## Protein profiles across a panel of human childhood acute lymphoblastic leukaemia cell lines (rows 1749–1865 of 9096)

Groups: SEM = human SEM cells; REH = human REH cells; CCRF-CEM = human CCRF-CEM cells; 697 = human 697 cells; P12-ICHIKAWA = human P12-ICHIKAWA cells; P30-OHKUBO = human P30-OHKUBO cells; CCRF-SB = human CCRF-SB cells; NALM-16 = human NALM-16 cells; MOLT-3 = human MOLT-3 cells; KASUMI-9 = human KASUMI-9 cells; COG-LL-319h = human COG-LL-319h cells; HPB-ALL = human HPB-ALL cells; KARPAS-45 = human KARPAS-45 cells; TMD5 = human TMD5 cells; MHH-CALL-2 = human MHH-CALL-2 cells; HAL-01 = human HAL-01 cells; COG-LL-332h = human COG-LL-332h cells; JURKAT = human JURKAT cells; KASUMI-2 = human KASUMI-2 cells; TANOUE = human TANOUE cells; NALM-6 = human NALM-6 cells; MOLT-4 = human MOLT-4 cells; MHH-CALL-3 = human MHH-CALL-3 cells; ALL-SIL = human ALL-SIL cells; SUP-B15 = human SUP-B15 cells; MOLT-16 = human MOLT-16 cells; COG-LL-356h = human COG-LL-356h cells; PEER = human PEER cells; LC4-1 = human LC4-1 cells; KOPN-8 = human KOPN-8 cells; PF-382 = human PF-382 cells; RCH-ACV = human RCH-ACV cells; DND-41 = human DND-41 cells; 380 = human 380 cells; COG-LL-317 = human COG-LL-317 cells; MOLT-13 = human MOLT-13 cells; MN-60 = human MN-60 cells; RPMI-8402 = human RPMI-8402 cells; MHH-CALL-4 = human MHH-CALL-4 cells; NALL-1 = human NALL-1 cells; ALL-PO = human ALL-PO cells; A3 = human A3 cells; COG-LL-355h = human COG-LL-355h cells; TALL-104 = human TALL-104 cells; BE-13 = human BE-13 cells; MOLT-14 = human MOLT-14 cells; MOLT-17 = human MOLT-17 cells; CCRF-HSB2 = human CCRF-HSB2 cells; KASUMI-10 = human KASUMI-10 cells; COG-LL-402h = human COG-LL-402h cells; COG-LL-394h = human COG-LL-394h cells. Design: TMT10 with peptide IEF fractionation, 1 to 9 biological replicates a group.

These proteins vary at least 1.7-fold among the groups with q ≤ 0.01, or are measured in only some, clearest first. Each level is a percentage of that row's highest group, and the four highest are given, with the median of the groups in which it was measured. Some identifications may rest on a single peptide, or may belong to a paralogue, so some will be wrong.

| Symbol | Protein name | Levels |
| --- | --- | --- |
| THRA | Thyroid hormone receptor alpha | ALL-PO (100), RPMI-8402 (88), 697 (63), MOLT-3 (62), median of 51 (38) |
| UACA | Uveal autoantigen with coiled-coil domains and ankyrin repeats | SEM (100), TMD5 (99), ALL-PO (96), REH (94), median of 51 (26) |
| BMP2K | BMP2 inducible kinase | PEER (100), SUP-B15 (100), TMD5 (98), MHH-CALL-4 (98), median of 51 (50) |
| MYLK | myosin light chain kinase | NALM-6 (100), KASUMI-9 (96), HAL-01 (92), 697 (91), median of 46 (21) |
| QDPR | Dihydropteridine reductase | NALL-1 (100), LC4-1 (85), COG-LL-394h (80), MOLT-4 (78), median of 51 (60) |
| KIRREL1 | Kin of IRRE-like protein 1 | COG-LL-317 (100), PF-382 (86), HPB-ALL (71), A3 (65), median of 51 (32) |
| MYH9 | Myosin-9 | TALL-104 (100), CCRF-HSB2 (80), MHH-CALL-4 (73), SUP-B15 (71), median of 51 (55) |
| ABCB10 | ATP-binding cassette sub-family B member 10, mitochondrial | 697 (100), KASUMI-10 (86), TMD5 (85), KASUMI-2 (83), median of 51 (51) |
| KLHL6 | kelch like family member 6 | MN-60 (100), 380 (74), MOLT-13 (63), COG-LL-402h (63), median of 51 (43) |
| ZC3HC1 | Zinc finger C3HC-type protein 1 | TANOUE (100), ALL-PO (88), MOLT-4 (88), KASUMI-2 (87), median of 51 (74) |
| IFT81 | Intraflagellar transport protein 81 homolog | MOLT-14 (100), MOLT-3 (85), MHH-CALL-2 (74), RPMI-8402 (72), median of 51 (49) |
| NUDT6 | Nucleoside diphosphate-linked moiety X motif 6 | KASUMI-10 (100), MN-60 (89), COG-LL-356h (80), P30-OHKUBO (70), median of 51 (42) |
| CYRIA | CYFIP-related Rac1 interactor A | KASUMI-10 (100), COG-LL-355h (93), MHH-CALL-4 (70), 380 (65), median of 51 (25) |
| RAB44 | Ras-related protein Rab-44 | TALL-104 (100), MOLT-16 (96), BE-13 (64), ALL-SIL (49), median of 50 (10) |
| PLIN3 | Perilipin-3 | COG-LL-355h (100), MHH-CALL-4 (93), MOLT-13 (84), ALL-PO (82), median of 51 (51) |
| ARHGEF6 | Rho guanine nucleotide exchange factor 6 | MOLT-13 (100), KASUMI-10 (89), RPMI-8402 (85), TALL-104 (81), median of 51 (59) |
| ZNF738 | zinc finger protein 738 | DND-41 (100), MOLT-13 (88), REH (84), NALM-6 (64), median of 51 (30) |
| MRPL43 | mitochondrial ribosomal protein L43 | P30-OHKUBO (100), SEM (88), MN-60 (76), KASUMI-10 (74), median of 51 (28) |
| IFT57 | Intraflagellar transport protein 57 homolog | RPMI-8402 (100), 380 (92), MN-60 (91), MHH-CALL-4 (87), median of 51 (56) |
| NCEH1 | Neutral cholesterol ester hydrolase 1 | TALL-104 (100), COG-LL-394h (56), CCRF-SB (54), KASUMI-10 (54), median of 51 (34) |
| UXS1 | UDP-glucuronic acid decarboxylase 1 | KOPN-8 (100), 380 (73), KASUMI-2 (68), SUP-B15 (65), median of 51 (35) |
| IQGAP3 | Ras GTPase-activating-like protein IQGAP3 | LC4-1 (100), MHH-CALL-3 (91), KOPN-8 (84), RCH-ACV (78), median of 51 (50) |
| MUL1 | Mitochondrial ubiquitin ligase activator of NFKB 1 | KASUMI-10 (100), A3 (84), TALL-104 (81), JURKAT (81), median of 51 (66) |
| TET2 | Methylcytosine dioxygenase TET2 | REH (100), COG-LL-356h (86), HPB-ALL (83), CCRF-SB (78), median of 51 (49) |
| C9orf72 | Guanine nucleotide exchange factor C9orf72 | RPMI-8402 (100), MN-60 (93), JURKAT (82), MOLT-13 (79), median of 51 (52) |
| GNGT2 | Guanine nucleotide-binding protein G(I)/G(S)/G(O) subunit gamma-T2 | TALL-104 (100), CCRF-SB (60), COG-LL-356h (41), CCRF-HSB2 (37), median of 51 (11) |
| ESYT1 | Extended synaptotagmin-1 | TALL-104 (100), BE-13 (64), MOLT-13 (58), SEM (57), median of 51 (35) |
| WBP4 | WW domain-binding protein 4 | TANOUE (100), HPB-ALL (63), KARPAS-45 (59), NALL-1 (58), median of 51 (43) |
| BCL2L11 | Bcl-2-like protein 11 | TANOUE (100), MN-60 (99), COG-LL-402h (68), ALL-SIL (63), median of 51 (29) |
| TMED3 | Transmembrane emp24 domain-containing protein 3 | TANOUE (100), NALL-1 (86), KASUMI-10 (86), MHH-CALL-2 (84), median of 51 (62) |
| DST | dystonin | COG-LL-356h (100), CCRF-SB (92), BE-13 (40), RCH-ACV (32), median of 49 (13) |
| PSD3 | pleckstrin and Sec7 domain containing 3 | TMD5 (100), NALL-1 (92), RCH-ACV (79), COG-LL-355h (72), median of 51 (22) |
| LRCH1 | Leucine-rich repeat and calponin homology domain-containing protein 1 | SUP-B15 (100), COG-LL-356h (84), HPB-ALL (81), COG-LL-355h (77), median of 51 (48) |
| SH3TC1 | SH3 domain and tetratricopeptide repeat-containing protein 1 | KARPAS-45 (100), HPB-ALL (90), KOPN-8 (77), 380 (75), median of 51 (31) |
| RAB11FIP5 | RAB11 family interacting protein 5 | HAL-01 (100), NALM-16 (90), NALL-1 (81), REH (76), median of 51 (26) |
| ALG5 | Dolichyl-phosphate beta-glucosyltransferase | TANOUE (100), ALL-PO (37), NALL-1 (34), HPB-ALL (34), median of 51 (27) |
| KMT2C | Histone-lysine N-methyltransferase 2C | TALL-104 (100), HPB-ALL (100), KASUMI-10 (98), MOLT-3 (97), median of 51 (78) |
| OBSL1 | Obscurin-like protein 1 | 697 (100), KOPN-8 (64), DND-41 (59), RCH-ACV (55), median of 46 (12) |
| SUOX | Sulfite oxidase, mitochondrial | CCRF-SB (100), P30-OHKUBO (64), KASUMI-2 (63), COG-LL-402h (62), median of 51 (27) |
| RILPL2 | RILP-like protein 2 | CCRF-SB (100), COG-LL-356h (86), TMD5 (78), SEM (72), median of 51 (40) |
| L3MBTL3 | Lethal(3)malignant brain tumor-like protein 3 | NALL-1 (100), PF-382 (100), SEM (98), HPB-ALL (98), median of 51 (77) |
| RGS2 | Regulator of G-protein signaling 2 | SEM (100), MN-60 (36), COG-LL-402h (35), MHH-CALL-3 (33), median of 50 (11) |
| STMN2 | stathmin 2 | HPB-ALL (100), ALL-SIL (99), DND-41 (93), COG-LL-319h (83), median of 51 (59) |
| EHHADH | Peroxisomal bifunctional enzyme | COG-LL-402h (100), COG-LL-317 (71), NALM-16 (65), KARPAS-45 (64), median of 45 (11) |
| LRP6 | LDL receptor related protein 6 | RPMI-8402 (100), 697 (99), KARPAS-45 (94), COG-LL-317 (91), median of 51 (54) |
| BBS4 | BBSome complex member BBS4 | MOLT-4 (100), A3 (98), MOLT-3 (94), JURKAT (82), median of 51 (36) |
| NRN1 | Neuritin | REH (100), COG-LL-317 (99), MOLT-17 (69), MOLT-16 (41), median of 51 (14) |
| MYO1D | Unconventional myosin-Id | NALM-6 (100), TALL-104 (93), RPMI-8402 (70), COG-LL-356h (62), median of 51 (15) |
| DDX60 | Probable ATP-dependent RNA helicase DDX60 | TALL-104 (100), COG-LL-356h (97), CCRF-SB (84), MOLT-14 (68), median of 51 (28) |
| PLEKHG3 | Pleckstrin homology domain-containing family G member 3 | KOPN-8 (100), KASUMI-10 (95), SEM (67), SUP-B15 (58), median of 51 (20) |
| SACM1L | Phosphatidylinositol-3-phosphatase SAC1 | TALL-104 (100), MOLT-13 (57), MOLT-16 (56), MOLT-14 (54), median of 51 (44) |
| RTKN2 | Rhotekin-2 | HPB-ALL (100), COG-LL-332h (83), 380 (82), MHH-CALL-3 (77), median of 51 (46) |
| NBR1 | Next to BRCA1 gene 1 protein | COG-LL-317 (100), KARPAS-45 (45), DND-41 (44), CCRF-SB (40), median of 51 (27) |
| NASP | Nuclear autoantigenic sperm protein | 697 (100), COG-LL-402h (97), KASUMI-9 (91), SUP-B15 (88), median of 51 (42) |
| HMGA2 | High mobility group protein HMGI-C | SEM (100), NALM-16 (75), KARPAS-45 (71), ALL-SIL (61), median of 50 (10) |
| PLGRKT | Plasminogen receptor (KT) | BE-13 (100), TALL-104 (97), PEER (90), KASUMI-10 (86), median of 51 (49) |
| ITSN2 | Intersectin-2 | CCRF-SB (100), COG-LL-356h (99), TALL-104 (85), NALL-1 (84), median of 51 (56) |
| CNKSR2 | connector enhancer of kinase suppressor of Ras 2 | COG-LL-402h (100), COG-LL-319h (79), 697 (54), CCRF-CEM (47), median of 51 (19) |
| RRBP1 | Ribosome-binding protein 1 | TANOUE (100), KASUMI-10 (74), TALL-104 (71), CCRF-HSB2 (70), median of 51 (36) |
| PDK2 | [Pyruvate dehydrogenase (acetyl-transferring)] kinase isozyme 2, mitochondrial | KASUMI-10 (100), COG-LL-394h (81), COG-LL-402h (70), MOLT-13 (68), median of 51 (45) |
| KCNN4 | Intermediate conductance calcium-activated potassium channel protein 4 | COG-LL-356h (100), CCRF-SB (93), BE-13 (89), NALL-1 (85), median of 51 (30) |
| NBEAL2 | Neurobeachin-like protein 2 | TALL-104 (100), COG-LL-356h (95), CCRF-SB (90), ALL-SIL (86), median of 51 (54) |
| TRGC2 | T cell receptor gamma constant 2 | MOLT-16 (100), MOLT-17 (92), MOLT-14 (85), ALL-SIL (74), median of 51 (7) |
| PCED1B | PC-esterase domain containing 1B | CCRF-SB (100), MOLT-16 (87), TALL-104 (72), MN-60 (68), median of 51 (19) |
| QSOX2 | Sulfhydryl oxidase 2 | MN-60 (100), TANOUE (64), A3 (63), 380 (62), median of 51 (42) |
| SORBS3 | Vinexin | RPMI-8402 (100), ALL-SIL (100), RCH-ACV (93), DND-41 (89), median of 51 (43) |
| GALNT3 | Polypeptide N-acetylgalactosaminyltransferase 3 | CCRF-CEM (100), PEER (82), TALL-104 (50), BE-13 (39), median of 43 (11) |
| AKR1C3 | Aldo-keto reductase family 1 member C3 | RPMI-8402 (100), CCRF-CEM (79), MOLT-13 (64), TALL-104 (55), median of 51 (13) |
| GGT1 | gamma-glutamyltransferase 1 | TALL-104 (100), HPB-ALL (45), CCRF-SB (44), P12-ICHIKAWA (41), median of 51 (7) |
| ARHGAP5 | Rho GTPase-activating protein 5 | NALM-16 (100), RPMI-8402 (84), PF-382 (73), NALM-6 (73), median of 51 (58) |
| RAP1A | Ras-related protein Rap-1A | TALL-104 (100), COG-LL-356h (94), CCRF-SB (88), TMD5 (66), median of 51 (44) |
| ABCD2 | ATP-binding cassette sub-family D member 2 | CCRF-SB (100), KASUMI-10 (100), COG-LL-356h (85), HAL-01 (73), median of 47 (22) |
| IFI27L2 | interferon alpha inducible protein 27 like 2 | TALL-104 (100), MOLT-14 (65), HPB-ALL (65), MOLT-16 (62), median of 51 (39) |
| PSME2 | proteasome activator subunit 2 | COG-LL-356h (100), CCRF-SB (95), MOLT-3 (94), LC4-1 (85), median of 51 (37) |
| NAT1 | Arylamine N-acetyltransferase 1 | TALL-104 (100), COG-LL-402h (89), MN-60 (86), COG-LL-394h (81), median of 51 (56) |
| DHTKD1 | 2-oxoadipate dehydrogenase complex component E1 | KASUMI-10 (100), TMD5 (71), 380 (65), COG-LL-355h (64), median of 51 (42) |
| PRDM16 | Histone-lysine N-methyltransferase PRDM16 | KARPAS-45 (100), ALL-SIL (97), BE-13 (71), P12-ICHIKAWA (71), median of 48 (13) |
| ISG15 | Ubiquitin-like protein ISG15 | CCRF-SB (100), COG-LL-356h (93), MN-60 (89), TALL-104 (51), median of 51 (20) |
| MYO18B | Unconventional myosin-XVIIIb | BE-13 (100), ALL-SIL (89), PEER (49), TMD5 (43), median of 51 (8) |
| CPNE3 | Copine-3 | COG-LL-356h (100), ALL-SIL (97), SUP-B15 (97), RCH-ACV (94), median of 51 (65) |
| CD300A | CMRF35-like molecule 8 | COG-LL-356h (100), CCRF-SB (73), MOLT-14 (62), HPB-ALL (50), median of 51 (18) |
| STRBP | Spermatid perinuclear RNA-binding protein | MN-60 (100), 380 (99), TMD5 (98), P30-OHKUBO (96), median of 51 (61) |
| RGS1 | Regulator of G-protein signaling 1 | COG-LL-356h (100), TANOUE (61), CCRF-SB (44), DND-41 (39), median of 38 (5) |
| MOB3A | MOB kinase activator 3A | TALL-104 (100), CCRF-SB (79), COG-LL-356h (69), DND-41 (68), median of 51 (30) |
| MFSD6 | Major facilitator superfamily domain-containing protein 6 | TALL-104 (100), COG-LL-317 (78), CCRF-HSB2 (62), CCRF-SB (60), median of 51 (39) |
| TNRC18 | trinucleotide repeat containing 18 | RPMI-8402 (100), P12-ICHIKAWA (52), PF-382 (51), CCRF-HSB2 (51), median of 51 (36) |
| GINS2 | DNA replication complex GINS protein PSF2 | COG-LL-319h (100), KOPN-8 (93), SEM (87), RCH-ACV (87), median of 51 (68) |
| GTF2IRD2B | GTF2I repeat domain containing 2B | COG-LL-402h (100), KASUMI-2 (91), MHH-CALL-3 (77), KASUMI-10 (73), median of 51 (34) |
| ENOX2 | Ecto-NOX disulfide-thiol exchanger 2 | HPB-ALL (100), A3 (61), KASUMI-10 (57), LC4-1 (57), median of 51 (40) |
| CD2AP | CD2-associated protein | COG-LL-317 (100), KARPAS-45 (87), COG-LL-332h (85), P12-ICHIKAWA (84), median of 51 (58) |
| JCHAIN | Immunoglobulin J chain | MHH-CALL-4 (100), MN-60 (94), COG-LL-394h (62), KASUMI-10 (60), median of 49 (10) |
| SPIN4 | Spindlin-4 | KASUMI-10 (100), BE-13 (60), PEER (54), 380 (53), median of 51 (30) |
| GAS8 | Dynein regulatory complex subunit 4 | SUP-B15 (100), RCH-ACV (92), NALM-16 (89), A3 (75), median of 48 (29) |
| RHOG | Rho-related GTP-binding protein RhoG | TALL-104 (100), PEER (95), MOLT-13 (94), BE-13 (74), median of 51 (49) |
| PTGR3 | Prostaglandin reductase 3 | COG-LL-394h (100), NALM-16 (90), MHH-CALL-2 (90), TMD5 (89), median of 51 (52) |
| TSC1 | Hamartin | MN-60 (100), NALM-6 (96), COG-LL-394h (94), COG-LL-355h (93), median of 51 (70) |
| XPNPEP1 | Xaa-Pro aminopeptidase 1 | MN-60 (100), TALL-104 (93), MOLT-16 (74), COG-LL-394h (73), median of 51 (51) |
| RGPD8 | RANBP2-like and GRIP domain-containing protein 8 | HPB-ALL (100), P12-ICHIKAWA (90), MOLT-4 (78), MOLT-16 (74), median of 49 (32) |
| EVI5L | EVI5-like protein | KARPAS-45 (100), COG-LL-394h (94), NALM-16 (90), COG-LL-317 (81), median of 51 (57) |
| CBFA2T2 | Protein CBFA2T2 | HPB-ALL (100), KARPAS-45 (66), RPMI-8402 (63), ALL-PO (58), median of 51 (40) |
| WDR17 | WD repeat-containing protein 17 | A3 (100), JURKAT (87), MOLT-4 (67), P12-ICHIKAWA (57), median of 50 (13) |
| DSE | Dermatan-sulfate epimerase | CCRF-SB (100), COG-LL-356h (84), KASUMI-10 (50), SEM (43), median of 50 (17) |
| P2RX1 | P2X purinoceptor 1 | TMD5 (100), KASUMI-10 (65), SUP-B15 (52), MOLT-13 (39), median of 47 (15) |
| ZNF180 | Zinc finger protein 180 | KASUMI-10 (100), CCRF-HSB2 (44), MOLT-14 (43), RCH-ACV (43), median of 51 (26) |
| KCNJ2 | Inward rectifier potassium channel 2 | MHH-CALL-2 (100), 697 (75), NALM-16 (75), P30-OHKUBO (59), median of 51 (7) |
| QSOX1 | Sulfhydryl oxidase 1 | TALL-104 (100), KASUMI-10 (88), COG-LL-317 (59), MOLT-16 (58), median of 51 (32) |
| SGPP1 | Sphingosine-1-phosphate phosphatase 1 | MN-60 (100), KARPAS-45 (72), COG-LL-356h (54), TALL-104 (48), median of 51 (27) |
| SLC38A5 | Sodium-coupled neutral amino acid transporter 5 | TANOUE (100), REH (84), SEM (67), 697 (58), median of 51 (27) |
| CTBP2 | C-terminal-binding protein 2 | COG-LL-402h (100), RCH-ACV (91), COG-LL-319h (88), SEM (88), median of 51 (50) |
| SMAD5 | Mothers against decapentaplegic homolog 5 | MN-60 (100), SEM (83), 380 (82), RPMI-8402 (76), median of 51 (53) |
| PIK3CG | Phosphatidylinositol 4,5-bisphosphate 3-kinase catalytic subunit gamma isoform | TALL-104 (100), SUP-B15 (99), MHH-CALL-4 (96), KASUMI-10 (89), median of 51 (53) |
| TCAF1 | TRPM8 channel-associated factor 1 | PEER (100), MOLT-4 (99), RPMI-8402 (95), PF-382 (82), median of 51 (50) |
| ITM2B | Integral membrane protein 2B | COG-LL-317 (100), KARPAS-45 (48), CCRF-HSB2 (40), COG-LL-332h (38), median of 51 (23) |
| RASIP1 | Ras-interacting protein 1 | RCH-ACV (100), KASUMI-2 (74), SUP-B15 (68), COG-LL-319h (46), median of 50 (13) |
| NUMA1 | Nuclear mitotic apparatus protein 1 | ALL-PO (100), KOPN-8 (99), SEM (98), MHH-CALL-3 (85), median of 51 (54) |
| TIMMDC1 | Complex I assembly factor TIMMDC1, mitochondrial | KASUMI-10 (100), P12-ICHIKAWA (83), CCRF-CEM (81), MOLT-3 (77), median of 51 (53) |
| HEMK2 | Methyltransferase HEMK2 | NALM-16 (100), TALL-104 (97), COG-LL-356h (92), A3 (90), median of 51 (58) |